Escherichia coli K-12 DH5α RNA-crosslinked proteins (OOPS interphase) across lag, exponential and early stationary growth [1-155 of 310]

Escherichia coli K-12 DH5α grown in M9 medium with 10% LB was UV-irradiated at 254 nm in the culture at lag, exponential and early stationary phase. This covalently links proteins to the RNA they touch. Orthogonal organic phase separation (OOPS) then collects these protein–RNA adducts at the interface between the aqueous and organic phases of an acid phenol–chloroform extraction, so the interphase proteome is enriched for RNA-binding proteins.

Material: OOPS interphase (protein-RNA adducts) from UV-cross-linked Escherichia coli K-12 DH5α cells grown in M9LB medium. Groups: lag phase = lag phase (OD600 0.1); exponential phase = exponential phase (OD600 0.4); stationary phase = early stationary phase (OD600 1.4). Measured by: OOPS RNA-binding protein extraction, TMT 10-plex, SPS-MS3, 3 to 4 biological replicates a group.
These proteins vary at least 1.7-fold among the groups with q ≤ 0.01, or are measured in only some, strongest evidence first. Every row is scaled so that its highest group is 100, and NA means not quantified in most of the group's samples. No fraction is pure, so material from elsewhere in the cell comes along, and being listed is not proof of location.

- rmf (Ribosome modulation factor): lag phase = 6, exponential phase = 27, stationary phase = 100
- hyaA (Hydrogenase-1 small chain): lag phase = 4, exponential phase = 13, stationary phase = 100
- grcA (Autonomous glycyl radical cofactor): lag phase = 8, exponential phase = 34, stationary phase = 100
- yqjI (Transcriptional regulator YqjI): lag phase = 9, exponential phase = 26, stationary phase = 100
- cspB (Cold shock-like protein CspB): lag phase = 100, exponential phase = 16, stationary phase = 9
- hyaB (Hydrogenase-1 large chain): lag phase = 14, exponential phase = 20, stationary phase = 100
- pflB (Formate acetyltransferase 1): lag phase = 17, exponential phase = 29, stationary phase = 100
- cspA (Cold shock protein CspA): lag phase = 100, exponential phase = 28, stationary phase = 15
- aroF (Phospho-2-dehydro-3-deoxyheptonate aldolase, Tyr-sensitive): lag phase = 13, exponential phase = 19, stationary phase = 100
- clpB (Chaperone protein ClpB): lag phase = 16, exponential phase = 26, stationary phase = 100
- cspG (Cold shock-like protein CspG): lag phase = 100, exponential phase = 18, stationary phase = 13
- gadA (Glutamate decarboxylase alpha): lag phase = 18, exponential phase = 31, stationary phase = 100
- trhO (tRNA uridine(34) hydroxylase): lag phase = 100, exponential phase = 46, stationary phase = 19
- dnaK (Chaperone protein DnaK): lag phase = 25, exponential phase = 30, stationary phase = 100
- hpf (Ribosome hibernation promoting factor): lag phase = 12, exponential phase = 28, stationary phase = 100
- argH (Argininosuccinate lyase): lag phase = 26, exponential phase = 23, stationary phase = 100
- ompF (Outer membrane porin F): lag phase = 100, exponential phase = 40, stationary phase = 21
- leuC (3-isopropylmalate dehydratase large subunit): lag phase = 100, exponential phase = 43, stationary phase = 24
- ydcY (Uncharacterized protein YdcY): lag phase = 27, exponential phase = 40, stationary phase = 100
- leuB (3-isopropylmalate dehydrogenase): lag phase = 100, exponential phase = 46, stationary phase = 30
- nrdD (Anaerobic ribonucleoside-triphosphate reductase): lag phase = 26, exponential phase = 61, stationary phase = 100
- cfa (Cyclopropane-fatty-acyl-phospholipid synthase): lag phase = 30, exponential phase = 71, stationary phase = 100
- fruB (Multiphosphoryl transfer protein): lag phase = 100, exponential phase = 43, stationary phase = 31
- btuB (Vitamin B12 transporter BtuB): lag phase = 100, exponential phase = 53, stationary phase = 31
- leuA (2-isopropylmalate synthase): lag phase = 100, exponential phase = 41, stationary phase = 32
- kgtP (Alpha-ketoglutarate permease): lag phase = 100, exponential phase = 28, stationary phase = 29
- aceB (Malate synthase A): lag phase = 28, exponential phase = 100, stationary phase = 55
- cyoA (Cytochrome bo(3) ubiquinol oxidase subunit 2): lag phase = 100, exponential phase = 67, stationary phase = 24
- argA (Amino-acid acetyltransferase): lag phase = 25, exponential phase = 28, stationary phase = 100
- leuD (3-isopropylmalate dehydratase small subunit): lag phase = 100, exponential phase = 44, stationary phase = 35
- fimB (Type 1 fimbriae regulatory protein FimB): lag phase = 100, exponential phase = 46, stationary phase = 31
- nfo (Endonuclease 4): lag phase = 34, exponential phase = 100, stationary phase = 72
- yjbR (Uncharacterized protein YjbR): lag phase = 31, exponential phase = 43, stationary phase = 100
- sodB (Superoxide dismutase [Fe]): lag phase = 30, exponential phase = 75, stationary phase = 100
- adeP (Adenine permease AdeP): lag phase = 100, exponential phase = 43, stationary phase = 30
- dps (DNA protection during starvation protein): lag phase = 24, exponential phase = 47, stationary phase = 100
- argI (Ornithine carbamoyltransferase subunit I): lag phase = 34, exponential phase = 31, stationary phase = 100
- metAS (Homoserine O-succinyltransferase): lag phase = 25, exponential phase = 33, stationary phase = 100
- yfcZ (UPF0381 protein YfcZ): lag phase = 31, exponential phase = 37, stationary phase = 100
- fruA (PTS system fructose-specific EIIB'BC component): lag phase = 100, exponential phase = 30, stationary phase = 33
- aidB (Putative acyl-CoA dehydrogenase AidB): lag phase = 32, exponential phase = 35, stationary phase = 100
- ppiC (Peptidyl-prolyl cis-trans isomerase C): lag phase = 34, exponential phase = 68, stationary phase = 100
- ppiD (Periplasmic chaperone PpiD): lag phase = 100, exponential phase = 63, stationary phase = 35
- secD (Protein translocase subunit SecD): lag phase = 100, exponential phase = 72, stationary phase = 35
- rpoH (RNA polymerase sigma factor RpoH): lag phase = 33, exponential phase = 40, stationary phase = 100
- tsx (Nucleoside-specific channel-forming protein Tsx): lag phase = 100, exponential phase = 58, stationary phase = 32
- ybeL (Uncharacterized protein YbeL): lag phase = 34, exponential phase = 44, stationary phase = 100
- pflA (Pyruvate formate-lyase 1-activating enzyme): lag phase = 35, exponential phase = 68, stationary phase = 100
- rpsT (Small ribosomal subunit protein bS20): lag phase = 100, exponential phase = 86, stationary phase = 35
- fdoG (Formate dehydrogenase-O major subunit): lag phase = 100, exponential phase = 36, stationary phase = 39
- deaD (ATP-dependent RNA helicase DeaD): lag phase = 100, exponential phase = 87, stationary phase = 31
- proXp-y (Multifunctional Ser/Thr-tRNA deacylase ProXp-y): lag phase = 38, exponential phase = 100, stationary phase = 72
- secE (Protein translocase subunit SecE): lag phase = 100, exponential phase = 52, stationary phase = 33
- metE (5-methyltetrahydropteroyltriglutamate--homocysteine methyltransferase): lag phase = 35, exponential phase = 24, stationary phase = 100
- lptD (LPS-assembly protein LptD): lag phase = 100, exponential phase = 63, stationary phase = 39
- yidC (Membrane protein insertase YidC): lag phase = 100, exponential phase = 68, stationary phase = 36
- iadA (Isoaspartyl dipeptidase): lag phase = 33, exponential phase = 37, stationary phase = 100
- ndk (Nucleoside diphosphate kinase): lag phase = 100, exponential phase = 58, stationary phase = 25
- htpG (Chaperone protein HtpG): lag phase = 36, exponential phase = 38, stationary phase = 100
- livJ (Leu/Ile/Val-binding protein): lag phase = 100, exponential phase = 42, stationary phase = 35
- yeaH (UPF0229 protein YeaH): lag phase = 31, exponential phase = 46, stationary phase = 100
- rpoD (RNA polymerase sigma factor RpoD): lag phase = 34, exponential phase = 62, stationary phase = 100
- gcd (Quinoprotein glucose dehydrogenase): lag phase = 100, exponential phase = 67, stationary phase = 38
- pgl (6-phosphogluconolactonase): lag phase = 39, exponential phase = 47, stationary phase = 100
- pheA (Bifunctional chorismate mutase/prephenate dehydratase): lag phase = 100, exponential phase = 65, stationary phase = 37
- ycaO (Ribosomal protein S12 methylthiotransferase accessory factor YcaO): lag phase = 100, exponential phase = 53, stationary phase = 35
- aceA (Isocitrate lyase): lag phase = 38, exponential phase = 100, stationary phase = 46
- bamA (Outer membrane protein assembly factor BamA): lag phase = 100, exponential phase = 76, stationary phase = 41
- tyrA (T-protein): lag phase = 49, exponential phase = 36, stationary phase = 100
- sra (Stationary-phase-induced ribosome-associated protein): lag phase = 34, exponential phase = 68, stationary phase = 100
- argD (Acetylornithine/succinyldiaminopimelate aminotransferase): lag phase = 40, exponential phase = 57, stationary phase = 100
- fdoH (Formate dehydrogenase-O iron-sulfur subunit): lag phase = 100, exponential phase = 35, stationary phase = 39
- cbpA (Curved DNA-binding protein): lag phase = 41, exponential phase = 51, stationary phase = 100
- yeaG (Serine/threonine kinase YeaG): lag phase = 44, exponential phase = 54, stationary phase = 100
- secF (Protein translocase subunit SecF): lag phase = 100, exponential phase = 78, stationary phase = 36
- sdaC (Serine transporter SdaC): lag phase = 70, exponential phase = 100, stationary phase = 22
- clpA (ATP-dependent Clp protease ATP-binding subunit ClpA): lag phase = 45, exponential phase = 100, stationary phase = 42
- metN (Methionine import ATP-binding protein MetN): lag phase = 40, exponential phase = 56, stationary phase = 100
- prc (Tail-specific protease): lag phase = 100, exponential phase = 62, stationary phase = 41
- rpsD (Small ribosomal subunit protein uS4): lag phase = 100, exponential phase = 89, stationary phase = 44
- tilS (tRNA(Ile)-lysidine synthase): lag phase = 37, exponential phase = 51, stationary phase = 100
- zur (Zinc uptake regulation protein): lag phase = 43, exponential phase = 58, stationary phase = 100
- artJ (ABC transporter arginine-binding protein 1): lag phase = 53, exponential phase = 34, stationary phase = 100
- appY (HTH-type transcriptional regulator AppY): lag phase = 39, exponential phase = 50, stationary phase = 100
- dmlA (D-malate dehydrogenase [decarboxylating]): lag phase = 47, exponential phase = 42, stationary phase = 100
- yjdC (HTH-type transcriptional regulator YjdC): lag phase = 41, exponential phase = 68, stationary phase = 100
- kbp (Potassium binding protein Kbp): lag phase = 45, exponential phase = 49, stationary phase = 100
- frdA (Fumarate reductase flavoprotein subunit): lag phase = 42, exponential phase = 100, stationary phase = 88
- efeO (Iron uptake system component EfeO): lag phase = 100, exponential phase = 66, stationary phase = 34
- trhP (tRNA hydroxylation protein P): lag phase = 44, exponential phase = 40, stationary phase = 100
- rpmA (Large ribosomal subunit protein bL27): lag phase = 100, exponential phase = 68, stationary phase = 45
- hslU (ATP-dependent protease ATPase subunit HslU): lag phase = 39, exponential phase = 39, stationary phase = 100
- rlhA (23S rRNA 5-hydroxycytidine C2501 synthase): lag phase = 100, exponential phase = 88, stationary phase = 40
- uspD (Universal stress protein D): lag phase = 41, exponential phase = 41, stationary phase = 100
- atpD (ATP synthase subunit beta): lag phase = 100, exponential phase = 95, stationary phase = 41
- bioB (Biotin synthase): lag phase = 100, exponential phase = 41, stationary phase = 48
- dppA (Dipeptide-binding protein): lag phase = 100, exponential phase = 68, stationary phase = 38
- rplM (Large ribosomal subunit protein uL13): lag phase = 100, exponential phase = 72, stationary phase = 43
- yajC (Sec translocon accessory complex subunit YajC): lag phase = 100, exponential phase = 70, stationary phase = 42
- adhP (Alcohol dehydrogenase, propanol-preferring): lag phase = 41, exponential phase = 47, stationary phase = 100
- yegP (UPF0339 protein YegP): lag phase = 53, exponential phase = 40, stationary phase = 100
- ybiT (Probable ATP-binding protein YbiT): lag phase = 100, exponential phase = 58, stationary phase = 47
- rplR (Large ribosomal subunit protein uL18): lag phase = 100, exponential phase = 78, stationary phase = 48
- yjjV (Uncharacterized metal-dependent hydrolase YjjV): lag phase = 40, exponential phase = 42, stationary phase = 100
- bglX (Periplasmic beta-glucosidase): lag phase = 43, exponential phase = 38, stationary phase = 100
- metF (5,10-methylenetetrahydrofolate reductase): lag phase = 41, exponential phase = 46, stationary phase = 100
- ldhA (D-lactate dehydrogenase): lag phase = 48, exponential phase = 43, stationary phase = 100
- grxC (Glutaredoxin 3): lag phase = 45, exponential phase = 67, stationary phase = 100
- dppF (Dipeptide transport ATP-binding protein DppF): lag phase = 100, exponential phase = 64, stationary phase = 38
- ybeZ (PhoH-like protein): lag phase = 41, exponential phase = 50, stationary phase = 100
- wrbA (NAD(P)H dehydrogenase (quinone)): lag phase = 48, exponential phase = 46, stationary phase = 100
- cysS (Cysteine--tRNA ligase): lag phase = 49, exponential phase = 89, stationary phase = 100
- deoC (Deoxyribose-phosphate aldolase): lag phase = 48, exponential phase = 56, stationary phase = 100
- poxB (Pyruvate dehydrogenase [ubiquinone]): lag phase = 49, exponential phase = 74, stationary phase = 100
- yajO (1-deoxyxylulose-5-phosphate synthase YajO): lag phase = 49, exponential phase = 53, stationary phase = 100
- ompT (Protease 7): lag phase = 100, exponential phase = 69, stationary phase = 36
- tktB (Transketolase 2): lag phase = 48, exponential phase = 100, stationary phase = 96
- yedP (Mannosyl-3-phosphoglycerate phosphatase): lag phase = 48, exponential phase = 45, stationary phase = 100
- yjbJ (UPF0337 protein YjbJ): lag phase = 44, exponential phase = 41, stationary phase = 100
- pntA (NAD(P) transhydrogenase subunit alpha): lag phase = 100, exponential phase = 63, stationary phase = 48
- purC (Phosphoribosylaminoimidazole-succinocarboxamide synthase): lag phase = 50, exponential phase = 73, stationary phase = 100
- otsA (Trehalose-6-phosphate synthase): lag phase = 48, exponential phase = 65, stationary phase = 100
- argG (Argininosuccinate synthase): lag phase = 53, exponential phase = 47, stationary phase = 100
- hisA (1-(5-phosphoribosyl)-5-[(5-phosphoribosylamino)methylideneamino] imidazole-4-carboxamide isomerase): lag phase = 100, exponential phase = 55, stationary phase = 40
- secY (Protein translocase subunit SecY): lag phase = 100, exponential phase = 66, stationary phase = 44
- gatZ (D-tagatose-1,6-bisphosphate aldolase subunit GatZ): lag phase = 30, exponential phase = 100, stationary phase = 67
- mdtF (Multidrug resistance protein MdtF): lag phase = 43, exponential phase = 100, stationary phase = 77
- grxB (Glutaredoxin 2): lag phase = 46, exponential phase = 57, stationary phase = 100
- yihD (Protein YihD): lag phase = 47, exponential phase = 66, stationary phase = 100
- tdh (L-threonine 3-dehydrogenase): lag phase = 48, exponential phase = 79, stationary phase = 100
- gatY (D-tagatose-1,6-bisphosphate aldolase subunit GatY): lag phase = 36, exponential phase = 48, stationary phase = 100
- trpC (Tryptophan biosynthesis protein TrpCF): lag phase = 42, exponential phase = 35, stationary phase = 100
- nuoC (NADH-quinone oxidoreductase subunit C/D): lag phase = 93, exponential phase = 100, stationary phase = 48
- ilvC (Ketol-acid reductoisomerase (NADP(+))): lag phase = 59, exponential phase = 46, stationary phase = 100
- rnb (Exoribonuclease 2): lag phase = 100, exponential phase = 64, stationary phase = 46
- moaB (Molybdenum cofactor biosynthesis protein B): lag phase = 44, exponential phase = 70, stationary phase = 100
- rplJ (Large ribosomal subunit protein uL10): lag phase = 100, exponential phase = 74, stationary phase = 44
- yghU (Disulfide-bond oxidoreductase YghU): lag phase = 51, exponential phase = 46, stationary phase = 100
- trpE (Anthranilate synthase component 1): lag phase = 57, exponential phase = 36, stationary phase = 100
- ycjX (Ras-like GTPase YcjX): lag phase = 42, exponential phase = 43, stationary phase = 100
- alaC (Glutamate-pyruvate aminotransferase AlaC): lag phase = 43, exponential phase = 63, stationary phase = 100
- acrA (Multidrug efflux pump subunit AcrA): lag phase = 100, exponential phase = 69, stationary phase = 47
- tolC (Outer membrane protein TolC): lag phase = 100, exponential phase = 87, stationary phase = 51
- rplQ (Large ribosomal subunit protein bL17): lag phase = 60, exponential phase = 100, stationary phase = 49
- dacA (D-alanyl-D-alanine carboxypeptidase DacA): lag phase = 100, exponential phase = 66, stationary phase = 43
- cspE (Cold shock-like protein CspE): lag phase = 100, exponential phase = 74, stationary phase = 50
- talA (Transaldolase A): lag phase = 50, exponential phase = 74, stationary phase = 100
- asnS (Asparagine--tRNA ligase): lag phase = 100, exponential phase = 53, stationary phase = 57
- hscA (Chaperone protein HscA): lag phase = 100, exponential phase = 84, stationary phase = 53
- trxA (Thioredoxin 1): lag phase = 52, exponential phase = 77, stationary phase = 100
- yncE (Uncharacterized protein YncE): lag phase = 100, exponential phase = 45, stationary phase = 44
- yibL (Uncharacterized protein YibL): lag phase = 100, exponential phase = 58, stationary phase = 43
- sucC (Succinate--CoA ligase [ADP-forming] subunit beta): lag phase = 48, exponential phase = 100, stationary phase = 50
- trpA (Tryptophan synthase alpha chain): lag phase = 93, exponential phase = 43, stationary phase = 100
- lpoA (Penicillin-binding protein activator LpoA): lag phase = 100, exponential phase = 66, stationary phase = 50

Cold shock proteins CspA, CspB and CspG are highest in the lag-phase interphase, while the ribosome hibernation factors Rmf and Hpf, together with GrcA and the hydrogenase-1 subunits, peak at stationary phase. Interphase levels reflect how much of each protein is present as well as how much is bound to RNA, so they are not a direct measure of binding. Some membrane proteins, such as the porin OmpF and the transporter BtuB, also partition to this fraction without being established RNA binders.